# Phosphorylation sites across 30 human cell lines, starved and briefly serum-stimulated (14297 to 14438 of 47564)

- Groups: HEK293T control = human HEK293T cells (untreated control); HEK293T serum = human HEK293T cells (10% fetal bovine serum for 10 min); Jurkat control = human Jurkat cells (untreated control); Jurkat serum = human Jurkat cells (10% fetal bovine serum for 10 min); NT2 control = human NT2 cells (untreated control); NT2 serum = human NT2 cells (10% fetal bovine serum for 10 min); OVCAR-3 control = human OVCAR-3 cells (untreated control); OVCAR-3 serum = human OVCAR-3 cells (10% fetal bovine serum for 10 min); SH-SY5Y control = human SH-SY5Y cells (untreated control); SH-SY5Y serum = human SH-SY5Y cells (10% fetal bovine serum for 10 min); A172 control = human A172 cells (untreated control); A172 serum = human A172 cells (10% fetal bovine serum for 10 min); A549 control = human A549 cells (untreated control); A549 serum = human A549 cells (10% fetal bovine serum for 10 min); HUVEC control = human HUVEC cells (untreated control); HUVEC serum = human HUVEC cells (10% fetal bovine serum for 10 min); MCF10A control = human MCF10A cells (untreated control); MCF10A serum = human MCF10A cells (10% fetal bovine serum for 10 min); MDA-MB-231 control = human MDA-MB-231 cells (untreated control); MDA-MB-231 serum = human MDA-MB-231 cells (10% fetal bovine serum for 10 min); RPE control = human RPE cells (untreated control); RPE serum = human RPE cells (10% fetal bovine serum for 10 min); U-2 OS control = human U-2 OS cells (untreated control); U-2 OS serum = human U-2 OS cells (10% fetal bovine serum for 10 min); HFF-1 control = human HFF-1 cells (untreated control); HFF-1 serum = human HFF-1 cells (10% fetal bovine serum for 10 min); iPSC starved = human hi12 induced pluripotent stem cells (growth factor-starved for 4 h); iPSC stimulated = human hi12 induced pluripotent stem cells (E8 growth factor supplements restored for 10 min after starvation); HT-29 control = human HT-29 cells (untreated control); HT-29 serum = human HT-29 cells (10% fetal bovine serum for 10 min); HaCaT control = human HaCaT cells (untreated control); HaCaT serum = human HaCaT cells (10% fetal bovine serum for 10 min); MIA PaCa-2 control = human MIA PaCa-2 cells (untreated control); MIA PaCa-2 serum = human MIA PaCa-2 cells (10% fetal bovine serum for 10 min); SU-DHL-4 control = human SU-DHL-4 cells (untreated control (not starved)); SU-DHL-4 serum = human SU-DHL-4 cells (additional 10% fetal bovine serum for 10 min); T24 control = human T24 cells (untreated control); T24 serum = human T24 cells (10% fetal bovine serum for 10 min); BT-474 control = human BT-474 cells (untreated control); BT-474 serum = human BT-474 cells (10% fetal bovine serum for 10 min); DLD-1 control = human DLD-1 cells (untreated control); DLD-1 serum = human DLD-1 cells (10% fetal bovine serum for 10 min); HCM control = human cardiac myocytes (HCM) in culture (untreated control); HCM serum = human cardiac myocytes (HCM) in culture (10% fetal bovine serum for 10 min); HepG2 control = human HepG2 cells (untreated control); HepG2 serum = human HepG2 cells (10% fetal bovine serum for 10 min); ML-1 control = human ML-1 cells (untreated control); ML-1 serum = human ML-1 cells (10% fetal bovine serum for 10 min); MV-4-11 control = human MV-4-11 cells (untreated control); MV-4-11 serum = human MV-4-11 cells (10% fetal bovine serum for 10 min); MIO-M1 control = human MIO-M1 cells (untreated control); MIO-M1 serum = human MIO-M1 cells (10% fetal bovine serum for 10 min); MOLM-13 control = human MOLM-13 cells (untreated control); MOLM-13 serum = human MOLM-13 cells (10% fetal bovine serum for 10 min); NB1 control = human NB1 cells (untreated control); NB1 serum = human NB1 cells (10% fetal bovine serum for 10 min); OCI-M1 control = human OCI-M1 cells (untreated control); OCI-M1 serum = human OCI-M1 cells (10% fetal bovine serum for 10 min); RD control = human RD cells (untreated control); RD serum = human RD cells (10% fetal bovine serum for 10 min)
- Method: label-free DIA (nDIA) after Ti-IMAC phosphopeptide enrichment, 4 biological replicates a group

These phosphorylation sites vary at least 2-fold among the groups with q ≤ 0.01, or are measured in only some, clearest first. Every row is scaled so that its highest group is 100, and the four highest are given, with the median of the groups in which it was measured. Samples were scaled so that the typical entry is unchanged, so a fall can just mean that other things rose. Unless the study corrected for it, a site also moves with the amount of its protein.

- FAM83H S945 [Q6ZRV2] — HEK293T control (100), BT-474 control (97), BT-474 serum (97), HaCaT control (83), median of 26 (16)
- ARHGEF11 T668 [O15085] — HFF-1 control (100), NB1 control (88), NB1 serum (84), SH-SY5Y control (62), median of 54 (16)
- TUBGCP3 S896 [Q96CW5] — OCI-M1 control (100), OCI-M1 serum (87), SH-SY5Y serum (42), NT2 control (40), median of 30 (13)
- ACTR2 S207 [P61160] — RPE serum (100), MCF10A serum (68), MV-4-11 serum (54), RPE control (52), median of 32 (17)
- LMNA S463 [P02545] — HFF-1 control (100), HUVEC control (89), HUVEC serum (86), MCF10A control (79), median of 54 (29)
- TMEM169 T107 [Q96HH4] — NB1 control (100), ML-1 serum (85), ML-1 control (83), NB1 serum (74), median of 20 (19)
- AKAP13 S1876 [Q12802] — HUVEC control (100), HFF-1 serum (92), HFF-1 control (89), A549 control (89), median of 60 (30)
- IL6ST T670 [P40189] — HCM serum (100), HCM control (88), HUVEC control (81), HUVEC serum (72), median of 46 (13)
- RAD21 S46 [O60216] — Jurkat serum (100), Jurkat control (79), OCI-M1 control (67), OCI-M1 serum (59), median of 34 (11)
- ELF2 T521 [Q15723] — SH-SY5Y control (100), OCI-M1 control (92), SU-DHL-4 control (92), SH-SY5Y serum (84), median of 54 (32)
- MPRIP S224 [Q6WCQ1] — A172 control (100), MDA-MB-231 control (91), HFF-1 control (88), A549 serum (80), median of 54 (20)
- MCM4 S326 [P33991] — SU-DHL-4 control (100), SU-DHL-4 serum (93), MOLM-13 control (84), NB1 control (61), median of 58 (25)
- RBM15 S659 [Q96T37] — SU-DHL-4 serum (100), SU-DHL-4 control (99), HEK293T control (99), NT2 control (77), median of 58 (12)
- CKAP2 T579 [Q8WWK9] — T24 serum (100), OVCAR-3 control (55), MIA PaCa-2 control (55), HaCaT control (51), median of 40 (10)
- SRGAP2 S1053 [O75044] — NB1 control (100), NB1 serum (86), T24 serum (41), T24 control (40), median of 38 (16)
- MDC1 S1086 [Q14676] — RD serum (100), RD control (86), OCI-M1 control (75), OCI-M1 serum (74), median of 58 (29)
- ANKRD12 S568 [Q6UB98] — BT-474 control (100), MV-4-11 serum (100), MV-4-11 control (99), BT-474 serum (91), median of 54 (25)
- KHDRBS1 T33 [Q07666] — SH-SY5Y control (100), HEK293T control (93), OVCAR-3 control (85), HEK293T serum (75), median of 34 (39)
- PPFIA2 S774 [O75334] — NB1 control (100), NB1 serum (61), RPE control (43), MIO-M1 control (35), median of 12 (5)
- UCKL1 S56 [Q9NWZ5] — Jurkat control (100), Jurkat serum (92), HEK293T control (73), MDA-MB-231 serum (67), median of 58 (32)
- FAU T122 [P62861] — MIO-M1 serum (100), MIO-M1 control (100), ML-1 serum (86), ML-1 control (73), median of 56 (10)
- PCYT1A S329 [P49585] — HaCaT control (100), HFF-1 control (94), HaCaT serum (89), HT-29 serum (84), median of 60 (27)
- RBM47 T519 [A0AV96] — HT-29 control (100), HT-29 serum (89), BT-474 serum (63), DLD-1 control (61), median of 24 (11)
- LIN52 S53 [Q52LA3] — SU-DHL-4 control (100), SU-DHL-4 serum (86), SH-SY5Y serum (79), HT-29 control (78), median of 60 (48)
- KMT5A T181 [Q9NQR1] — OCI-M1 control (100), OCI-M1 serum (81), HT-29 control (81), BT-474 control (80), median of 56 (42)
- ZNF148 S665 [Q9UQR1] — OVCAR-3 control (100), OVCAR-3 serum (87), HT-29 serum (76), T24 control (75), median of 32 (27)
- PCYT1B S233 [Q9Y5K3] — T24 control (100), HaCaT serum (99), T24 serum (98), BT-474 serum (69), median of 60 (30)
- ZNF516 S1121 [Q92618] — OVCAR-3 serum (100), OVCAR-3 control (51), SH-SY5Y control (35), T24 serum (35), median of 18 (25)
- ZBTB2 S178 [Q8N680] — HEK293T serum (100), iPSC stimulated (81), SH-SY5Y serum (68), HEK293T control (52), median of 36 (20)
- ILF3 T368 [Q12906] — DLD-1 serum (100), iPSC starved (96), DLD-1 control (95), MIO-M1 control (75), median of 34 (20)
- GRB14 S372 [Q14449] — HT-29 control (100), HT-29 serum (97), HUVEC control (49), HUVEC serum (44), median of 24 (16)
- SOX8 S344 [P57073] — RD serum (100), RD control (100), NB1 control (14), NB1 serum (11), median of 14 (3)
- TTK S455 [P33981] — Jurkat serum (100), Jurkat control (83), MOLM-13 control (45), MOLM-13 serum (20), median of 22 (6)
- KCMF1 S189 [Q9P0J7] — MDA-MB-231 control (100), MDA-MB-231 serum (94), iPSC starved (93), HCM serum (85), median of 58 (33)
- DPYSL2 S442 [Q16555] — iPSC stimulated (100), NB1 control (88), RPE serum (80), iPSC starved (78), median of 44 (23)
- NOL4L S295 [Q96MY1] — HUVEC serum (100), HUVEC control (40), RPE serum (29), ML-1 serum (26), median of 32 (9)
- CRTC3 Y448 [Q6UUV7] — HCM serum (100), HFF-1 serum (57), MIO-M1 serum (53), ML-1 serum (53), median of 52 (18)
- AFDN Y1230 [P55196] — MCF10A control (100), MCF10A serum (81), BT-474 control (47), BT-474 serum (34), median of 28 (10)
- WDR62 S1228 [O43379] — MDA-MB-231 control (100), A172 control (83), MDA-MB-231 serum (83), A549 serum (73), median of 60 (29)
- DDRGK1 S30 [Q96HY6] — MCF10A control (100), MCF10A serum (95), HepG2 serum (89), MIA PaCa-2 serum (85), median of 54 (19)
- MKI67 S579 [P46013] — OCI-M1 control (100), OCI-M1 serum (87), Jurkat control (87), MOLM-13 serum (80), median of 50 (25)
- SREBF1 S117 [P36956] — HaCaT serum (100), HaCaT control (65), DLD-1 serum (55), BT-474 serum (45), median of 44 (7)
- KIF13B S858 [Q9NQT8] — RD serum (100), RD control (78), BT-474 serum (77), BT-474 control (75), median of 36 (15)
- COBLL1 S438 and/or S441 [Q53SF7] — MCF10A serum (100), HaCaT control (84), MCF10A control (72), A172 control (66), median of 44 (15)
- ZNF521 S546 [Q96K83] — HCM serum (100), MOLM-13 serum (96), HCM control (92), MOLM-13 control (85), median of 24 (23)
- ZNF768 S83 [Q9H5H4] — MIA PaCa-2 serum (100), MIA PaCa-2 control (85), HEK293T serum (69), OCI-M1 serum (59), median of 60 (25)
- INCENP S798 [Q9NQS7] — Jurkat serum (100), Jurkat control (97), MV-4-11 serum (65), MV-4-11 control (52), median of 44 (12)
- MED26 S470 [O95402] — MV-4-11 control (100), MV-4-11 serum (100), MOLM-13 serum (99), MOLM-13 control (90), median of 60 (16)
- ZDHHC5 S409 [Q9C0B5] — HaCaT serum (100), MCF10A serum (99), HFF-1 serum (79), RPE serum (72), median of 58 (15)
- PTPN22 S550 [Q9Y2R2] — SU-DHL-4 serum (100), SU-DHL-4 control (88), MOLM-13 control (38), MOLM-13 serum (35), median of 16 (9)
- MLH1 S87 [P40692] — SU-DHL-4 serum (100), SU-DHL-4 control (74), OCI-M1 control (44), OCI-M1 serum (42), median of 44 (11)
- NFATC2 S221 [Q13469] — MOLM-13 control (100), MOLM-13 serum (87), MV-4-11 control (77), HepG2 control (61), median of 20 (43)
- EPS15 S485 [P42566] — SU-DHL-4 control (100), SU-DHL-4 serum (83), MV-4-11 serum (49), MV-4-11 control (46), median of 52 (16)
- SRRM2 T2289 [Q9UQ35] — MCF10A serum (100), DLD-1 serum (98), ML-1 serum (96), RPE serum (95), median of 60 (32)
- INF2 S1147 [Q27J81] — A172 serum (100), A172 control (86), RPE serum (44), RPE control (40), median of 40 (8)
- SGO1 T346 [Q5FBB7] — iPSC stimulated (100), iPSC starved (76), DLD-1 serum (76), DLD-1 control (74), median of 48 (19)
- PTPN12 S332 [Q05209] — RPE control (100), RPE serum (81), ML-1 control (80), MV-4-11 serum (75), median of 56 (34)
- TNKS1BP1 S1024 [Q9C0C2] — HUVEC control (100), HaCaT control (84), HFF-1 control (82), HUVEC serum (68), median of 58 (18)
- GLI2 S941 [P10070] — U-2 OS serum (100), NB1 serum (45), HFF-1 control (39), MIO-M1 serum (37), median of 38 (6)
- PTOV1 S73 [Q86YD1] — HepG2 serum (100), HepG2 control (81), MIO-M1 serum (58), DLD-1 serum (38), median of 42 (18)
- TAGLN2 Y192 [P37802] — MCF10A serum (100), SU-DHL-4 serum (71), MV-4-11 serum (66), MV-4-11 control (65), median of 26 (21)
- EFR3A S694 [Q14156] — HFF-1 control (100), HFF-1 serum (74), HUVEC control (64), MCF10A control (64), median of 60 (23)
- BRD2 T6 [P25440] — HEK293T serum (100), HEK293T control (86), T24 control (73), iPSC starved (63), median of 46 (22)
- EHBP1 S408 [Q8NDI1] — HCM serum (100), HFF-1 serum (94), MDA-MB-231 serum (67), A549 serum (65), median of 60 (13)
- NPHP4 S496 [O75161] — Jurkat control (100), Jurkat serum (79), HEK293T control (55), OVCAR-3 serum (53), median of 48 (23)
- NSD3 T547 [Q9BZ95] — SU-DHL-4 control (100), SU-DHL-4 serum (78), OCI-M1 serum (66), MV-4-11 control (61), median of 36 (25)
- ABCF3 S83 [Q9NUQ8] — SU-DHL-4 control (100), SU-DHL-4 serum (69), RD serum (52), RD control (51), median of 28 (21)
- TMEM9 S137 [Q9P0T7] — RD control (100), RD serum (88), NB1 control (62), HCM control (60), median of 56 (29)
- KIF24 S646 [Q5T7B8] — U-2 OS control (100), U-2 OS serum (88), BT-474 control (80), MOLM-13 serum (80), median of 50 (42)
- GTF3C1 S1868 [Q12789] — U-2 OS serum (100), A172 serum (83), RD serum (63), NT2 serum (53), median of 54 (22)
- TMEM214 T97 [Q6NUQ4] — HaCaT control (100), HaCaT serum (89), SU-DHL-4 control (68), SU-DHL-4 serum (63), median of 60 (33)
- CUX1 S1496 [P39880] — RPE serum (100), U-2 OS serum (63), OCI-M1 serum (40), MOLM-13 serum (40), median of 52 (12)
- AKIRIN1 S119 [Q9H9L7] — iPSC stimulated (100), iPSC starved (91), OCI-M1 serum (49), NT2 serum (48), median of 32 (26)
- YJU2B S300 [P13994] — OCI-M1 serum (100), MDA-MB-231 serum (95), MV-4-11 control (86), MV-4-11 serum (82), median of 46 (11)
- CCDC88A T1421 [Q3V6T2] — NB1 control (100), RD serum (96), NB1 serum (91), RD control (90), median of 28 (18)
- PARD3 S892 [Q8TEW0] — U-2 OS serum (100), iPSC starved (90), iPSC stimulated (90), MDA-MB-231 serum (68), median of 44 (15)
- KIF24 S879 [Q5T7B8] — MDA-MB-231 control (100), OVCAR-3 control (97), Jurkat control (83), MDA-MB-231 serum (65), median of 42 (32)
- FOXK1 S441 [P85037] — U-2 OS serum (100), Jurkat serum (91), SU-DHL-4 serum (82), U-2 OS control (80), median of 60 (34)
- BCLAF1 S264 [Q9NYF8] — HaCaT control (100), SH-SY5Y serum (97), SH-SY5Y control (96), HEK293T control (89), median of 60 (34)
- NBR1 T586 [Q14596] — MDA-MB-231 control (100), MDA-MB-231 serum (81), RD serum (73), RD control (54), median of 58 (15)
- IRGQ S466 [Q8WZA9] — NB1 control (100), NB1 serum (78), iPSC stimulated (51), Jurkat control (51), median of 42 (13)
- PDS5B S1182 [Q9NTI5] — Jurkat serum (100), U-2 OS control (59), Jurkat control (58), SU-DHL-4 serum (56), median of 54 (10)
- SQSTM1 S306 [Q13501] — HCM control (100), MIO-M1 serum (98), MCF10A serum (70), T24 control (70), median of 32 (34)
- ERBIN Y884 [Q96RT1] — MCF10A control (100), MCF10A serum (55), HT-29 control (28), DLD-1 control (18), median of 18 (7)
- MARK2 S409 [Q7KZI7] — MCF10A control (100), HaCaT serum (90), MCF10A serum (81), BT-474 serum (47), median of 60 (14)
- HEXIM2 S29 [Q96MH2] — HepG2 control (100), HepG2 serum (86), A549 control (63), A549 serum (62), median of 60 (20)
- IGF2BP3 T528 [O00425] — SU-DHL-4 serum (100), MIA PaCa-2 serum (98), SU-DHL-4 control (86), MIA PaCa-2 control (79), median of 20 (19)
- LRRFIP1 S768 [Q32MZ4] — HCM serum (100), HCM control (88), RPE serum (66), MCF10A serum (61), median of 60 (22)
- GAPVD1 S746 [Q14C86] — OCI-M1 serum (100), MOLM-13 serum (95), MOLM-13 control (90), OCI-M1 control (61), median of 46 (9)
- FHOD1 S367 [Q9Y613] — SU-DHL-4 serum (100), SU-DHL-4 control (97), MIA PaCa-2 serum (70), HEK293T control (63), median of 60 (17)
- BDP1 S1403 [A6H8Y1] — A549 control (100), HEK293T control (75), HEK293T serum (63), A549 serum (49), median of 26 (11)
- DESI1 S25 [Q6ICB0] — NT2 serum (100), DLD-1 serum (93), DLD-1 control (88), NT2 control (81), median of 52 (17)
- CCDC86 S80 [Q9H6F5] — Jurkat serum (100), Jurkat control (86), NT2 serum (83), A549 serum (82), median of 60 (26)
- KMT2B S1917 [Q9UMN6] — HT-29 control (100), HT-29 serum (87), MV-4-11 serum (76), MV-4-11 control (64), median of 54 (23)
- UBN2 T243 [Q6ZU65] — HEK293T serum (100), SH-SY5Y serum (85), iPSC stimulated (61), A549 serum (54), median of 48 (7)
- RALGAPA2 S1593 [Q2PPJ7] — MCF10A control (100), MCF10A serum (90), HepG2 serum (76), HepG2 control (63), median of 50 (8)
- COG7 S506 [P83436] — HepG2 control (100), HepG2 serum (92), HT-29 serum (78), HT-29 control (65), median of 60 (14)
- EDC4 S1389 [Q6P2E9] — HepG2 serum (100), HepG2 control (90), MIA PaCa-2 serum (19), SU-DHL-4 serum (18), median of 14 (8)
- POTEF S1065 [A5A3E0] — HCM serum (100), MV-4-11 serum (90), HCM control (76), HUVEC serum (75), median of 56 (18)
- ARHGEF11 S1413 [O15085] — NB1 serum (100), NB1 control (84), MCF10A control (78), ML-1 serum (76), median of 20 (11)
- DYNC1LI1 T513 [Q9Y6G9] — RD control (100), U-2 OS serum (89), RD serum (87), HUVEC serum (68), median of 28 (12)
- BPTF S763 [Q12830] — SU-DHL-4 control (100), SU-DHL-4 serum (95), NT2 control (50), OVCAR-3 control (49), median of 22 (28)
- SRSF2 S191 [Q01130] — SU-DHL-4 control (100), SU-DHL-4 serum (70), HaCaT control (29), HaCaT serum (13), median of 30 (4)
- ZNF768 S125 [Q9H5H4] — MIA PaCa-2 serum (100), MIA PaCa-2 control (80), HEK293T serum (49), OCI-M1 serum (45), median of 60 (20)
- MCF2L S965 [O15068] — NB1 serum (100), U-2 OS serum (24), OVCAR-3 control (24), OVCAR-3 serum (20), median of 22 (9)
- RAD18 T118 [Q9NS91] — A172 control (100), A172 serum (85), OCI-M1 control (71), OCI-M1 serum (67), median of 44 (20)
- HSP90AB1 S462 [P08238] — A172 serum (100), NT2 serum (90), MOLM-13 serum (77), MOLM-13 control (69), median of 28 (27)
- DCP1A S62 [Q9NPI6] — MIO-M1 control (100), MV-4-11 serum (96), MV-4-11 control (87), MIO-M1 serum (83), median of 60 (24)
- CAST S243 [P20810] — MCF10A serum (100), HaCaT control (75), A549 serum (70), A549 control (69), median of 60 (25)
- PHACTR4 S557 [Q8IZ21] — MCF10A control (100), ML-1 control (92), HepG2 control (77), SU-DHL-4 control (70), median of 54 (9)
- CTC1 S519 [Q2NKJ3] — MIA PaCa-2 control (100), MIA PaCa-2 serum (92), NB1 control (70), OCI-M1 control (67), median of 54 (24)
- PUM1 S19 [Q14671] — HEK293T serum (100), OCI-M1 control (91), HEK293T control (78), OCI-M1 serum (74), median of 38 (15)
- MICALL1 T318 [Q8N3F8] — T24 control (100), HUVEC serum (61), HFF-1 control (49), HaCaT control (48), median of 44 (15)
- GPC1 S55 [P35052] — HFF-1 serum (100), HFF-1 control (99), HCM control (8), HCM serum (7), median of 18 (3)
- EIF1B Y30 [O60739] — MOLM-13 control (100), MOLM-13 serum (97), NB1 control (88), NB1 serum (85), median of 18 (8)
- SCLT1 S681 [Q96NL6] — RPE control (100), RD control (91), HEK293T control (67), NB1 control (66), median of 60 (26)
- PDLIM3 S89 [Q53GG5] — RD serum (100), RD control (69), HUVEC serum (30), ML-1 serum (16), median of 20 (2)
- SIPA1L1 S1549 [O43166] — HFF-1 serum (100), HFF-1 control (96), OVCAR-3 control (49), DLD-1 serum (48), median of 60 (17)
- MVP S876 [Q14764] — HCM serum (100), HCM control (88), HFF-1 control (87), HUVEC control (58), median of 18 (13)
- PAK2 T143 [Q13177] — SU-DHL-4 serum (100), iPSC starved (76), A172 control (74), A172 serum (61), median of 48 (19)
- RANBP3 S108 [Q9H6Z4] — Jurkat serum (100), Jurkat control (66), MV-4-11 serum (65), MOLM-13 control (62), median of 60 (31)
- SLC19A1 S474 [P41440] — HEK293T control (100), HEK293T serum (58), NT2 control (45), SH-SY5Y control (25), median of 18 (7)
- MAST2 S1256 [Q6P0Q8] — HFF-1 serum (100), HFF-1 control (99), MIA PaCa-2 control (96), MIO-M1 serum (95), median of 60 (29)
- SIPA1L2 S194 [Q9P2F8] — OVCAR-3 control (100), NT2 control (97), OVCAR-3 serum (85), NT2 serum (68), median of 38 (22)
- RPP25L S100 [Q8N5L8] — OCI-M1 serum (100), OCI-M1 control (94), DLD-1 serum (76), U-2 OS serum (69), median of 56 (20)
- SKA3 S152 [Q8IX90] — iPSC stimulated (100), Jurkat serum (97), iPSC starved (95), MOLM-13 serum (86), median of 46 (27)
- MAD2L1 S195 [Q13257] — SU-DHL-4 control (100), Jurkat control (98), SU-DHL-4 serum (70), Jurkat serum (54), median of 38 (7)
- OSBPL3 S410 [Q9H4L5] — HFF-1 control (100), HFF-1 serum (89), MDA-MB-231 serum (74), MIO-M1 control (71), median of 56 (25)
- NUP93 S767 [Q8N1F7] — HaCaT control (100), SU-DHL-4 control (97), SU-DHL-4 serum (87), HaCaT serum (65), median of 60 (21)
- OTUB1 S55 [Q96FW1] — BT-474 control (100), BT-474 serum (100), A549 control (59), HepG2 control (58), median of 54 (21)
- SYDE1 S224 [Q6ZW31] — A172 serum (100), RPE control (94), A172 control (91), T24 control (66), median of 22 (26)
- ARK2N S69 [Q96B23] — OVCAR-3 serum (100), MIA PaCa-2 control (90), MIA PaCa-2 serum (86), MDA-MB-231 control (77), median of 60 (18)
- SYN1 S67 [P17600] — NB1 serum (100), NB1 control (71), SH-SY5Y serum (5), iPSC stimulated (4), median of 10 (4)
- SH3GLB2 S10 [Q9NR46] — HT-29 control (100), SU-DHL-4 control (97), HaCaT control (82), MIA PaCa-2 control (81), median of 26 (29)
- TAF6L S501 [Q9Y6J9] — SH-SY5Y control (100), NT2 control (97), HEK293T serum (93), HEK293T control (84), median of 60 (20)
- SON S160 [P18583] — SU-DHL-4 serum (100), HepG2 control (72), HUVEC serum (68), A172 serum (67), median of 58 (22)
- MDN1 S4538 [Q9NU22] — NT2 serum (100), iPSC stimulated (97), MOLM-13 serum (93), OCI-M1 serum (91), median of 54 (11)
- PARD3B S780 [Q8TEW8] — OVCAR-3 control (100), OVCAR-3 serum (99), U-2 OS serum (28), U-2 OS control (27), median of 22 (5)
- JADE2 S117 [Q9NQC1] — MOLM-13 control (100), MV-4-11 control (90), MV-4-11 serum (87), MOLM-13 serum (74), median of 22 (16)
- SF3A3 S299 [Q12874] — MV-4-11 control (100), MV-4-11 serum (99), MOLM-13 serum (70), OCI-M1 serum (68), median of 34 (15)
- SEC16A S1964 [O15027] — BT-474 serum (100), HFF-1 serum (75), BT-474 control (61), DLD-1 serum (56), median of 60 (24)
- RMDN3 S212 [Q96TC7] — iPSC stimulated (100), U-2 OS serum (93), RPE serum (60), T24 serum (54), median of 52 (19)